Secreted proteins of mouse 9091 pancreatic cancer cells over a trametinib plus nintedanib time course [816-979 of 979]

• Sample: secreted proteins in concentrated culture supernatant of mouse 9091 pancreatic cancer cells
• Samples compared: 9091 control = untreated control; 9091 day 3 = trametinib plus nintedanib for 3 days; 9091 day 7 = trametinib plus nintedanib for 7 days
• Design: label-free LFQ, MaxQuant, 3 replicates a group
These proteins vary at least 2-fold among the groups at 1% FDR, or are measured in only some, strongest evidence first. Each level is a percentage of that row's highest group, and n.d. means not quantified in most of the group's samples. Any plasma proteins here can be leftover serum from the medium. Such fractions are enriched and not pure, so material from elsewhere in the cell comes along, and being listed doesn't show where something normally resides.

Prmt1: 9091 control = 47, 9091 day 3 = 100, 9091 day 7 = 75; Loxl1: 9091 control = 100, 9091 day 3 = 44, 9091 day 7 = 65; Rpl17: 9091 control = 100, 9091 day 3 = 50, 9091 day 7 = 50; Sdc1: 9091 control = 77, 9091 day 3 = 41, 9091 day 7 = 100; Vps25: 9091 control = 100, 9091 day 3 = 35, 9091 day 7 = 62; Rps3a: 9091 control = 100, 9091 day 3 = 51, 9091 day 7 = 49; H1-4: 9091 control = 33, 9091 day 3 = 51, 9091 day 7 = 100; Fau: 9091 control = 100, 9091 day 3 = 56, 9091 day 7 = 47; Hdhd2: 9091 control = 48, 9091 day 3 = 89, 9091 day 7 = 100; Tmem119: 9091 control = 38, 9091 day 3 = 100, 9091 day 7 = 63; Rps15: 9091 control = 100, 9091 day 3 = 64, 9091 day 7 = 43; Ublcp1: 9091 control = 47, 9091 day 3 = 100, 9091 day 7 = 80; Zfr: 9091 control = 39, 9091 day 3 = 80, 9091 day 7 = 100; Tagln: 9091 control = n.d., 9091 day 3 = 40, 9091 day 7 = 100; Gnpda1: 9091 control = 45, 9091 day 3 = 100, 9091 day 7 = 73; Rps16: 9091 control = 100, 9091 day 3 = 56, 9091 day 7 = 47; Chid1: 9091 control = 100, 9091 day 3 = n.d., 9091 day 7 = 36; P3h4: 9091 control = 72, 9091 day 3 = 46, 9091 day 7 = 100; Usp7: 9091 control = 44, 9091 day 3 = 90, 9091 day 7 = 100.
Msi2: 9091 control = 100, 9091 day 3 = 39, 9091 day 7 = 58; Ipo7: 9091 control = 100, 9091 day 3 = 83, 9091 day 7 = 47; Bst2: 9091 control = 100, 9091 day 3 = 46, 9091 day 7 = 50; Meltf: 9091 control = 100, 9091 day 3 = 40, 9091 day 7 = 72; Arglu1: 9091 control = 46, 9091 day 3 = 80, 9091 day 7 = 100; Cpne3: 9091 control = 100, 9091 day 3 = 57, 9091 day 7 = 37; Nedd8: 9091 control = 46, 9091 day 3 = 100, 9091 day 7 = 83; Exoc4: 9091 control = 100, 9091 day 3 = 42, 9091 day 7 = 56; Alyref: 9091 control = 44, 9091 day 3 = 58, 9091 day 7 = 100; Plcb3: 9091 control = 100, 9091 day 3 = 67, 9091 day 7 = 49; Cxcl15: 9091 control = n.d., 9091 day 3 = 45, 9091 day 7 = 100; Ppm1l: 9091 control = 100, 9091 day 3 = 38, 9091 day 7 = 58; Aamp: 9091 control = 100, 9091 day 3 = 49, 9091 day 7 = 48; Supt5h: 9091 control = 49, 9091 day 3 = 74, 9091 day 7 = 100; Sgsh: 9091 control = 100, 9091 day 3 = 49, 9091 day 7 = 57; Cox17: 9091 control = 100, 9091 day 3 = 56, 9091 day 7 = 44; Gatm: 9091 control = 100, 9091 day 3 = 41, 9091 day 7 = 41; Pvr: 9091 control = 100, 9091 day 3 = 53, 9091 day 7 = 49; Pomgnt1: 9091 control = 100, 9091 day 3 = 63, 9091 day 7 = 49.
Supt16h: 9091 control = 48, 9091 day 3 = 35, 9091 day 7 = 100; Gba1: 9091 control = 49, 9091 day 3 = 77, 9091 day 7 = 100; Utrn: 9091 control = 100, 9091 day 3 = 47, 9091 day 7 = 63; Hyal1: 9091 control = 100, 9091 day 3 = 59, 9091 day 7 = 39; Ubr4: 9091 control = 100, 9091 day 3 = 68, 9091 day 7 = 39; Tmpo: 9091 control = 46, 9091 day 3 = 66, 9091 day 7 = 100; Me1: 9091 control = 48, 9091 day 3 = 93, 9091 day 7 = 100; Cep170: 9091 control = 46, 9091 day 3 = 100, 9091 day 7 = 95; Hmox1: 9091 control = n.d., 9091 day 3 = 40, 9091 day 7 = 100; Rpl36a: 9091 control = 100, 9091 day 3 = 52, 9091 day 7 = 47; Nherf2: 9091 control = 100, 9091 day 3 = 41, 9091 day 7 = 67; Csnk2a1: 9091 control = 38, 9091 day 3 = 74, 9091 day 7 = 100; Eps8l2: 9091 control = 100, 9091 day 3 = 70, 9091 day 7 = 48; Sarnp: 9091 control = 48, 9091 day 3 = 79, 9091 day 7 = 100; Scamp3: 9091 control = 100, 9091 day 3 = 41, 9091 day 7 = 85; Slit2: 9091 control = 100, 9091 day 3 = 46, 9091 day 7 = 49; Prpf40a: 9091 control = n.d., 9091 day 3 = 36, 9091 day 7 = 100; Kras: 9091 control = 100, 9091 day 3 = 49, 9091 day 7 = 58; Cnot1: 9091 control = 100, 9091 day 3 = 73, 9091 day 7 = 40.
Ifi211/Ifi205a: 9091 control = 48, 9091 day 3 = 100, 9091 day 7 = 91; Agl: 9091 control = 44, 9091 day 3 = 100, 9091 day 7 = 73; Slc44a1: 9091 control = 42, 9091 day 3 = 61, 9091 day 7 = 100; Cgnl1: 9091 control = 100, 9091 day 3 = 48, 9091 day 7 = 55; Hnrnph1/Hnrnph2: 9091 control = 39, 9091 day 3 = 91, 9091 day 7 = 100; Plxnb1: 9091 control = n.d., 9091 day 3 = 40, 9091 day 7 = 100; Cdk6: 9091 control = 50, 9091 day 3 = 100, 9091 day 7 = 64; Hmbs: 9091 control = 76, 9091 day 3 = 100, 9091 day 7 = 37; Mars1: 9091 control = 77, 9091 day 3 = 100, 9091 day 7 = 48; Msrb3: 9091 control = 42, 9091 day 3 = 81, 9091 day 7 = 100; Isg15: 9091 control = 70, 9091 day 3 = 100, 9091 day 7 = 48; Bace1: 9091 control = 38, 9091 day 3 = 93, 9091 day 7 = 100; Vegfc: 9091 control = 100, 9091 day 3 = 41, 9091 day 7 = 87; Tom1: 9091 control = 49, 9091 day 3 = 71, 9091 day 7 = 100; Abracl: 9091 control = 50, 9091 day 3 = 100, 9091 day 7 = 88; Poglut3: 9091 control = 50, 9091 day 3 = 41, 9091 day 7 = 100; Ston1: 9091 control = n.d., 9091 day 3 = 49, 9091 day 7 = 100; Cav2: 9091 control = 100, 9091 day 3 = 41, 9091 day 7 = 38; Txnrd2: 9091 control = n.d., 9091 day 3 = 38, 9091 day 7 = 100.
Ppp6r3: 9091 control = 100, 9091 day 3 = 69, 9091 day 7 = 50; Pcbd1: 9091 control = 50, 9091 day 3 = 100, 9091 day 7 = 85; Ahnak2: 9091 control = 49, 9091 day 3 = 100, 9091 day 7 = 85; Cd34: 9091 control = 100, 9091 day 3 = 46, 9091 day 7 = 66; Irf2bp2: 9091 control = n.d., 9091 day 3 = 100, 9091 day 7 = 39; Nbl1: 9091 control = 45, 9091 day 3 = 79, 9091 day 7 = 100; Gpc6: 9091 control = n.d., 9091 day 3 = 42, 9091 day 7 = 100; Megf9: 9091 control = n.d., 9091 day 3 = 44, 9091 day 7 = 100; Btf3l4: 9091 control = 40, 9091 day 3 = 100, 9091 day 7 = 90; Anxa1: 9091 control = 100, 9091 day 3 = 44, 9091 day 7 = 56; Eci1: 9091 control = 46, 9091 day 3 = 62, 9091 day 7 = 100; Dctpp1: 9091 control = 100, 9091 day 3 = 69, 9091 day 7 = 48; Sart3: 9091 control = 44, 9091 day 3 = 100, 9091 day 7 = 96; Cul5: 9091 control = 100, 9091 day 3 = 47, 9091 day 7 = 43; Dock7: 9091 control = 100, 9091 day 3 = 61, 9091 day 7 = 44; Rpn1: 9091 control = 100, 9091 day 3 = 42, 9091 day 7 = 76; Pfdn6: 9091 control = 64, 9091 day 3 = 100, 9091 day 7 = 47; Tm4sf4: 9091 control = n.d., 9091 day 3 = 49, 9091 day 7 = 100; Crlf3: 9091 control = 100, 9091 day 3 = 71, 9091 day 7 = 43.
Dpy30: 9091 control = 47, 9091 day 3 = 100, 9091 day 7 = 69; Arhgef1: 9091 control = 100, 9091 day 3 = 57, 9091 day 7 = 41; Lamtor2: 9091 control = n.d., 9091 day 3 = 47, 9091 day 7 = 100; Ggact: 9091 control = 48, 9091 day 3 = 68, 9091 day 7 = 100; Dnph1: 9091 control = 100, 9091 day 3 = 67, 9091 day 7 = 45; Nt5c3b: 9091 control = 46, 9091 day 3 = 100, 9091 day 7 = 61; Anxa4: 9091 control = 43, 9091 day 3 = 42, 9091 day 7 = 100; Ufd1: 9091 control = 48, 9091 day 3 = 100, 9091 day 7 = 76; Larp4: 9091 control = 100, 9091 day 3 = 53, 9091 day 7 = 48; Lrpap1: 9091 control = 91, 9091 day 3 = 46, 9091 day 7 = 100; Erc1: 9091 control = 100, 9091 day 3 = 46, 9091 day 7 = 77; Rpl28: 9091 control = 100, 9091 day 3 = 48, 9091 day 7 = 50; Huwe1: 9091 control = 100, 9091 day 3 = 57, 9091 day 7 = 48; Chp1: 9091 control = 94, 9091 day 3 = 44, 9091 day 7 = 100; Rras2: 9091 control = 100, 9091 day 3 = 49, 9091 day 7 = 72; Anxa6: 9091 control = 50, 9091 day 3 = 49, 9091 day 7 = 100; Faf2: 9091 control = 100, 9091 day 3 = 46, 9091 day 7 = 85; Pdap1: 9091 control = 100, 9091 day 3 = 47, 9091 day 7 = 60; Rpl18a: 9091 control = 100, 9091 day 3 = 60, 9091 day 7 = 49.
Pgm3: 9091 control = 49, 9091 day 3 = 100, 9091 day 7 = 86; Cyth2/Cyth1: 9091 control = 100, 9091 day 3 = 42, 9091 day 7 = n.d.; Hgfac: 9091 control = 47, 9091 day 3 = 67, 9091 day 7 = 100; Csgalnact2: 9091 control = n.d., 9091 day 3 = 43, 9091 day 7 = 100; Bicd2: 9091 control = 100, 9091 day 3 = 62, 9091 day 7 = 47; Itga6: 9091 control = 100, 9091 day 3 = 55, 9091 day 7 = 46; Hmgn2: 9091 control = 49, 9091 day 3 = 44, 9091 day 7 = 100; Dynlrb1: 9091 control = 49, 9091 day 3 = 100, 9091 day 7 = 64; Thyn1: 9091 control = n.d., 9091 day 3 = 43, 9091 day 7 = 100; Mlkl: 9091 control = 100, 9091 day 3 = 80, 9091 day 7 = 45; Snrpa1: 9091 control = 44, 9091 day 3 = 82, 9091 day 7 = 100; Snrpa: 9091 control = 46, 9091 day 3 = 75, 9091 day 7 = 100; Gng12: 9091 control = n.d., 9091 day 3 = 48, 9091 day 7 = 100; Cdh9: 9091 control = n.d., 9091 day 3 = 44, 9091 day 7 = 100; Svil: 9091 control = 49, 9091 day 3 = 49, 9091 day 7 = 100; Ltbp2: 9091 control = 100, 9091 day 3 = 71, 9091 day 7 = 46; Kpna6: 9091 control = 100, 9091 day 3 = 70, 9091 day 7 = 47; Wnk1: 9091 control = 100, 9091 day 3 = 44, 9091 day 7 = 48; Cttnbp2nl: 9091 control = 100, 9091 day 3 = n.d., 9091 day 7 = 43.
Gmppa: 9091 control = 49, 9091 day 3 = 100, 9091 day 7 = 100; Pggt1b: 9091 control = 47, 9091 day 3 = 100, 9091 day 7 = 95; Phf11: 9091 control = 100, 9091 day 3 = 48, 9091 day 7 = n.d.; B3galt6: 9091 control = 100, 9091 day 3 = 52, 9091 day 7 = 47; P3h1: 9091 control = 95, 9091 day 3 = 49, 9091 day 7 = 100; Got2: 9091 control = 57, 9091 day 3 = 47, 9091 day 7 = 100; Ccdc93: 9091 control = 46, 9091 day 3 = 64, 9091 day 7 = 100; Myo5a: 9091 control = 82, 9091 day 3 = 45, 9091 day 7 = 100; Ranbp3: 9091 control = 46, 9091 day 3 = 100, 9091 day 7 = 97; Ehbp1l1: 9091 control = 100, 9091 day 3 = 61, 9091 day 7 = 47; Maged1: 9091 control = 48, 9091 day 3 = 74, 9091 day 7 = 100; Ephx1: 9091 control = 75, 9091 day 3 = 48, 9091 day 7 = 100; Fat4: 9091 control = n.d., 9091 day 3 = 50, 9091 day 7 = 100; Ppp2r5e: 9091 control = 47, 9091 day 3 = 100, 9091 day 7 = n.d.; Exosc7: 9091 control = 49, 9091 day 3 = 100, 9091 day 7 = 71; Esyt2: 9091 control = 74, 9091 day 3 = 49, 9091 day 7 = 100; Ndrg1: 9091 control = 49, 9091 day 3 = 59, 9091 day 7 = 100; Eva1c: 9091 control = 48, 9091 day 3 = 51, 9091 day 7 = 100; Sirt5: 9091 control = 50, 9091 day 3 = 86, 9091 day 7 = 100.
Pcdh17: 9091 control = n.d., 9091 day 3 = 49, 9091 day 7 = 100; Lmnb2: 9091 control = n.d., 9091 day 3 = 66, 9091 day 7 = 100; Adh7: 9091 control = n.d., 9091 day 3 = 60, 9091 day 7 = 100; Slc44a2: 9091 control = n.d., 9091 day 3 = 79, 9091 day 7 = 100; Phyhd1: 9091 control = n.d., 9091 day 3 = 86, 9091 day 7 = 100; Pcolce2: 9091 control = 100, 9091 day 3 = n.d., 9091 day 7 = n.d.; Serpine1: 9091 control = 100, 9091 day 3 = n.d., 9091 day 7 = n.d.; Klk10: 9091 control = 100, 9091 day 3 = n.d., 9091 day 7 = n.d.; Gdf15: 9091 control = 100, 9091 day 3 = n.d., 9091 day 7 = n.d.; Areg: 9091 control = 100, 9091 day 3 = n.d., 9091 day 7 = n.d.; Kpna2: 9091 control = 100, 9091 day 3 = n.d., 9091 day 7 = n.d.; Lrp8: 9091 control = 100, 9091 day 3 = n.d., 9091 day 7 = n.d..